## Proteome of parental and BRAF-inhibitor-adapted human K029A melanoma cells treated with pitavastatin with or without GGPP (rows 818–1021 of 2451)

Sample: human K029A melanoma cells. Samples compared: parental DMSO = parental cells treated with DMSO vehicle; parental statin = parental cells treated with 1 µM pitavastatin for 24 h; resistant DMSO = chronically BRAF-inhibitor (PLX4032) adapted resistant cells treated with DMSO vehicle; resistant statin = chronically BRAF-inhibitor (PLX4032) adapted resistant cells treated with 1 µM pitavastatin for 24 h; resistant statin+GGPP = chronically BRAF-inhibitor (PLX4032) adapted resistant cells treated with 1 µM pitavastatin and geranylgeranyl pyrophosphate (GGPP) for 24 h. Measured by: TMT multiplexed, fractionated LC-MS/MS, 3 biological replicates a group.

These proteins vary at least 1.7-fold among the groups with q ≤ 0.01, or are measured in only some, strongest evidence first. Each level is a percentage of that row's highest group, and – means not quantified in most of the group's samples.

| gene name | parental DMSO | parental statin | resistant DMSO | resistant statin | resistant statin+GGPP |
| --- | --- | --- | --- | --- | --- |
| ATM | 100 | 96 | 35 | 39 | 35 |
| ABCA2 | 98 | 100 | 34 | 40 | 32 |
| MMUT | 95 | 100 | 34 | 43 | 35 |
| ASB6 | 40 | 32 | 100 | 61 | 78 |
| TNFAIP2 | 26 | 28 | 100 | 93 | 93 |
| PGM2 | 36 | 35 | 95 | 92 | 100 |
| ASPM | 29 | 27 | 95 | 51 | 100 |
| PEPD | 100 | 94 | 34 | 39 | 38 |
| RASSF3 | 100 | 97 | 35 | 28 | 29 |
| GPX7 | 27 | 30 | 79 | 100 | 86 |
| CYP51A1 | 70 | 100 | 31 | 36 | 38 |
| IFI27L2 | 34 | 34 | 100 | 100 | 81 |
| CRTC1 | 38 | 34 | 100 | 89 | 91 |
| SLC44A2 | 23 | 21 | 89 | 100 | 85 |
| BDH1 | 96 | 100 | 32 | 34 | 33 |
| SLC35B2 | 94 | 100 | 34 | 39 | 32 |
| DOCK4 | 36 | 35 | 97 | 100 | 82 |
| MAGEA10 | 32 | 30 | 92 | 100 | 95 |
| TPP1 | 100 | 94 | 27 | 29 | 25 |
| TPM2 | 35 | 34 | 87 | 57 | 100 |
| IRF2BP1 | 35 | 36 | 100 | 96 | 100 |
| CTTNBP2NL | 35 | 36 | 100 | 88 | 89 |
| RPS6KA3 | 36 | 35 | 95 | 100 | 100 |
| MTCH1 | 98 | 100 | 33 | 36 | 37 |
| ABCB6 | 100 | 96 | 28 | 38 | 31 |
| C11orf68 | 33 | 33 | 100 | 93 | 87 |
| ATP6V1B2 | 98 | 100 | 34 | 35 | 33 |
| TRIM2 | 97 | 100 | 35 | 49 | 35 |
| GINM1 | 29 | 36 | 74 | 100 | 79 |
| GSDMD | 33 | 34 | 100 | 91 | 96 |
| TXNDC17 | 37 | 35 | 92 | 99 | 100 |
| PANX1 | 94 | 100 | 35 | 45 | 39 |
| AFG2B | 36 | 36 | 100 | 92 | 99 |
| SLC43A3 | 31 | 35 | 66 | 60 | 100 |
| PCYT2 | 96 | 100 | 35 | 37 | 37 |
| SLC25A24 | 35 | 37 | 87 | 100 | 91 |
| AASDHPPT | 37 | 35 | 100 | 76 | 92 |
| HS1BP3 | 100 | 93 | 40 | 35 | 37 |
| TRABD | 97 | 100 | 37 | 34 | 40 |
| XPNPEP1 | 100 | 97 | 38 | 37 | 36 |
| GTSE1 | 100 | 92 | 40 | 26 | 43 |
| SAMHD1 | 38 | 35 | 100 | 94 | 86 |
| ATG7 | 37 | 35 | 100 | 83 | 91 |
| OBSL1 | 36 | 36 | 100 | 96 | 95 |
| ZNRD2 | 37 | 36 | 95 | 89 | 100 |
| ITPR2 | 95 | 100 | 35 | 53 | 37 |
| ARHGAP18 | 37 | 36 | 92 | 91 | 100 |
| RCN1 | 100 | 87 | 33 | 45 | 34 |
| SDCBP | 95 | 100 | 37 | 38 | 33 |
| ZNF503 | 100 | 100 | 43 | 29 | 36 |
| FARP2 | 92 | 100 | 28 | 37 | 35 |
| TAGLN2 | 39 | 35 | 100 | 87 | 96 |
| GORASP2 | 100 | 100 | 29 | 34 | 32 |
| SMCHD1 | 98 | 100 | 36 | 39 | 38 |
| IQCJ-SCHIP1 | 23 | 22 | 100 | 79 | 91 |
| TRAF5 | 100 | 95 | 35 | 33 | 34 |
| PPP6R2 | 100 | 100 | 38 | 39 | 36 |
| PLCD3 | 30 | 30 | 77 | 100 | 87 |
| TAMM41 | 36 | 37 | 82 | 100 | 90 |
| COTL1 | 40 | 36 | 96 | 95 | 100 |
| DLGAP4 | 35 | 37 | 73 | 100 | 69 |
| SRM | 39 | 36 | 100 | 87 | 87 |
| SLC25A16 | 100 | 98 | 29 | 30 | 30 |
| GSTP1 | 100 | 94 | 38 | 38 | 36 |
| CCNB2 | 100 | 92 | 70 | 34 | 81 |
| IFIH1 | 100 | 99 | 28 | 27 | 31 |
| SLC17A5 | 98 | 100 | 36 | 58 | 37 |
| CD81 | 99 | 100 | 28 | 38 | 33 |
| MLXIP | 100 | 94 | 33 | 29 | 36 |
| SSB | 100 | 96 | 39 | 37 | 36 |
| ALDH6A1 | 100 | 100 | 31 | 57 | 33 |
| GRPEL1 | 37 | 37 | 100 | 90 | 98 |
| AMACR | 100 | 96 | 27 | 58 | 30 |
| ABHD16A | 96 | 100 | 35 | 51 | 42 |
| CYTH3 | 100 | 92 | 34 | 36 | 44 |
| STING1 | 28 | 31 | 74 | 100 | 72 |
| EP300 | 97 | 100 | 31 | 33 | 33 |
| FKBP10 | 36 | 37 | 87 | 100 | 82 |
| RAB20 | 66 | 44 | 100 | 30 | 95 |
| BPGM | 100 | 97 | 37 | 40 | 37 |
| TRMT13 | 35 | 35 | 100 | 76 | 81 |
| KIFC1 | 98 | 100 | 50 | 36 | 49 |
| PLEKHM2 | 100 | 99 | 38 | 37 | 37 |
| RILPL2 | 38 | 36 | 99 | 69 | 100 |
| GNPDA2 | 35 | 33 | 100 | 84 | 87 |
| MAGED2 | 98 | 100 | 36 | 49 | 38 |
| SREBF1 | 36 | 36 | 95 | 100 | 92 |
| HIP1R | 100 | 98 | 37 | 39 | 38 |
| PCLAF | 97 | 88 | 100 | 34 | 95 |
| SEPTIN11 | 35 | 35 | 96 | 96 | 100 |
| RAB3C | 100 | 81 | 32 | 23 | 30 |
| PAWR | 37 | 35 | 100 | 47 | 94 |
| COA5 | 60 | 54 | 100 | 83 | 33 |
| ALDH1L2 | 95 | 100 | 35 | 56 | 46 |
| DAB2 | 100 | 97 | 40 | 43 | 37 |
| NDST1 | 96 | 100 | 37 | 42 | 38 |
| PMF1 | 33 | 33 | 100 | 83 | 96 |
| ENOPH1 | 100 | 88 | 35 | 35 | 34 |
| LGALSL | 100 | 74 | 24 | 29 | 29 |
| CEP170B | 100 | 97 | 37 | 41 | 38 |
| FSTL1 | 92 | 100 | 25 | 49 | 35 |
| MRM1 | 36 | 36 | 93 | 100 | 91 |
| CINP | 35 | 31 | 100 | 81 | 93 |
| TENM2 | 25 | 25 | 96 | 100 | 99 |
| SGPL1 | 96 | 100 | 27 | 34 | 28 |
| GPT2 | 34 | 34 | 92 | 89 | 100 |
| CDK17 | 97 | 100 | 38 | 34 | 39 |
| HMGA1 | 36 | 38 | 72 | 100 | 73 |
| GPX4 | 100 | 93 | 42 | 37 | 39 |
| SLC15A4 | 100 | 99 | 35 | 37 | 36 |
| PLXNA1 | 94 | 100 | 37 | 44 | 41 |
| KLHL26 | 36 | 33 | 100 | 92 | 87 |
| RAB34 | 35 | 36 | 100 | 71 | 93 |
| HGH1 | 37 | 37 | 100 | 78 | 91 |
| IFT74 | 37 | 36 | 100 | 94 | 90 |
| DUSP12 | 36 | 34 | 100 | 92 | 92 |
| MYH10 | 100 | 96 | 37 | 39 | 42 |
| SH3PXD2A | 38 | 38 | 100 | 100 | 96 |
| RPS6KA5 | 100 | 100 | 38 | 41 | 39 |
| FAM210A | 100 | 93 | 30 | 34 | 29 |
| SACS | 37 | 38 | 84 | 92 | 100 |
| ADGRG6 | 92 | 100 | 34 | 55 | 34 |
| NUDT4 | 100 | 88 | 40 | 36 | 41 |
| MELK | 100 | 96 | 59 | 35 | 57 |
| CPEB2 | 98 | 100 | 33 | 38 | 33 |
| RCAN1 | 28 | 29 | 97 | 100 | 93 |
| SLC25A17 | 100 | 99 | 36 | 38 | 35 |
| CDC37L1 | 38 | 38 | 97 | 100 | 100 |
| TERF2 | 38 | 40 | 98 | 100 | 90 |
| RPAIN | 39 | 38 | 100 | 94 | 96 |
| DIXDC1 | 32 | 29 | 100 | 99 | 82 |
| CD59 | 31 | 34 | 85 | 100 | 94 |
| DRAP1 | 41 | 38 | 99 | 81 | 100 |
| SRPX | 43 | 43 | 28 | 100 | 25 |
| DYNC1I2 | 96 | 100 | 38 | 43 | 39 |
| CDC20 | 75 | 74 | 98 | 34 | 100 |
| CMTM3 | 35 | 31 | 100 | 93 | 94 |
| CNPY3 | 100 | 100 | 39 | 45 | 38 |
| PHC3 | 100 | 99 | 37 | 47 | 43 |
| PPP1R37 | 100 | 92 | 31 | 32 | 33 |
| DTNB | 100 | 100 | 36 | 49 | 34 |
| TMC6 | 100 | 98 | 27 | 39 | 29 |
| SORD | 100 | 88 | 41 | 37 | 45 |
| PRR14L | 93 | 100 | 49 | 43 | 37 |
| LETM1 | 40 | 38 | 86 | 100 | 99 |
| TJP2 | 39 | 38 | 100 | 82 | 98 |
| ACAT2 | 92 | 100 | 41 | 38 | 39 |
| SLC25A1 | 92 | 100 | 34 | 44 | 39 |
| CAMLG | 97 | 100 | 37 | 50 | 44 |
| ARFGAP3 | 100 | 97 | 38 | 47 | 40 |
| RHOG | 100 | 85 | 56 | 36 | 57 |
| MINPP1 | 39 | 40 | 100 | 97 | 93 |
| RBPJ | 33 | 32 | 100 | 99 | 99 |
| FUT8 | 27 | 33 | 87 | 100 | 72 |
| CNTNAP1 | 34 | 33 | 77 | 100 | 80 |
| THEMIS2 | 100 | 94 | 28 | 29 | 30 |
| CCDC102A | 26 | 29 | 89 | 100 | 79 |
| ESCO2 | 99 | 100 | 53 | 30 | 47 |
| EMD | 94 | 100 | 38 | 43 | 41 |
| NME7 | 36 | 39 | 100 | 78 | 92 |
| FXR2 | 39 | 41 | 95 | 100 | 90 |
| SLC26A6 | 90 | 100 | 37 | 45 | 41 |
| DNAJA2 | 39 | 39 | 100 | 86 | 91 |
| MTHFR | 100 | 94 | 39 | 44 | 35 |
| NOL3 | 25 | 25 | 39 | 84 | 100 |
| LMTK2 | 38 | 35 | 75 | 100 | 75 |
| TLE4 | 39 | 40 | 89 | 100 | 90 |
| FAHD2A | 100 | 97 | 31 | 31 | 30 |
| PTPN13 | 93 | 100 | 34 | 43 | 40 |
| TRIM44 | 39 | 36 | 90 | 66 | 100 |
| ZFYVE26 | 100 | 100 | 36 | 38 | 37 |
| TYMS | 37 | 34 | 98 | 59 | 100 |
| CORO2A | 27 | 29 | 73 | 100 | 84 |
| ZFYVE9 | 96 | 100 | 35 | 39 | 41 |
| ATP6V1F | 96 | 100 | 37 | 41 | 46 |
| DTL | 100 | 89 | 81 | 37 | 83 |
| ABHD12 | 100 | 93 | 37 | 44 | 41 |
| C2CD2L | 36 | 40 | 86 | 100 | 84 |
| CYB5R1 | 100 | 97 | 33 | 40 | 37 |
| RRAGC | 100 | 95 | 39 | 44 | 40 |
| EIF6 | 40 | 40 | 92 | 98 | 100 |
| ACAA1 | 100 | 99 | 39 | 44 | 40 |
| ZDHHC20 | 37 | 36 | 68 | 100 | 78 |
| USP53 | 100 | 86 | 40 | 47 | 35 |
| TSPAN13 | 24 | 28 | 79 | 100 | 90 |
| STARD7 | 100 | 93 | 40 | 31 | 43 |
| PAX3 | 100 | 97 | 28 | 32 | 33 |
| DNAJB4 | 94 | 100 | 39 | 40 | 45 |
| TSPO | 97 | 100 | 33 | 37 | 32 |
| H0YC42 | 100 | 95 | 41 | 37 | 41 |
| BLTP3A | 98 | 100 | 34 | 33 | 32 |
| NECTIN2 | 33 | 41 | 86 | 100 | 83 |
| PBK | 100 | 89 | 61 | 37 | 61 |
| DNAJC1 | 96 | 100 | 30 | 36 | 33 |
| ALDH4A1 | 94 | 100 | 40 | 51 | 39 |
| ITPR1 | 92 | 100 | 39 | 50 | 42 |
| NPC1 | 94 | 100 | 35 | 45 | 41 |
| TANC1 | 96 | 100 | 39 | 47 | 39 |
| CNNM3 | 100 | 94 | 33 | 39 | 36 |
| CDS2 | 90 | 100 | 37 | 48 | 39 |
| DUSP23 | 100 | 98 | 43 | 38 | 37 |
| PI4KA | 100 | 99 | 40 | 41 | 42 |
| FHL1 | 100 | 95 | 39 | 43 | 44 |
| ACADVL | 39 | 40 | 79 | 100 | 82 |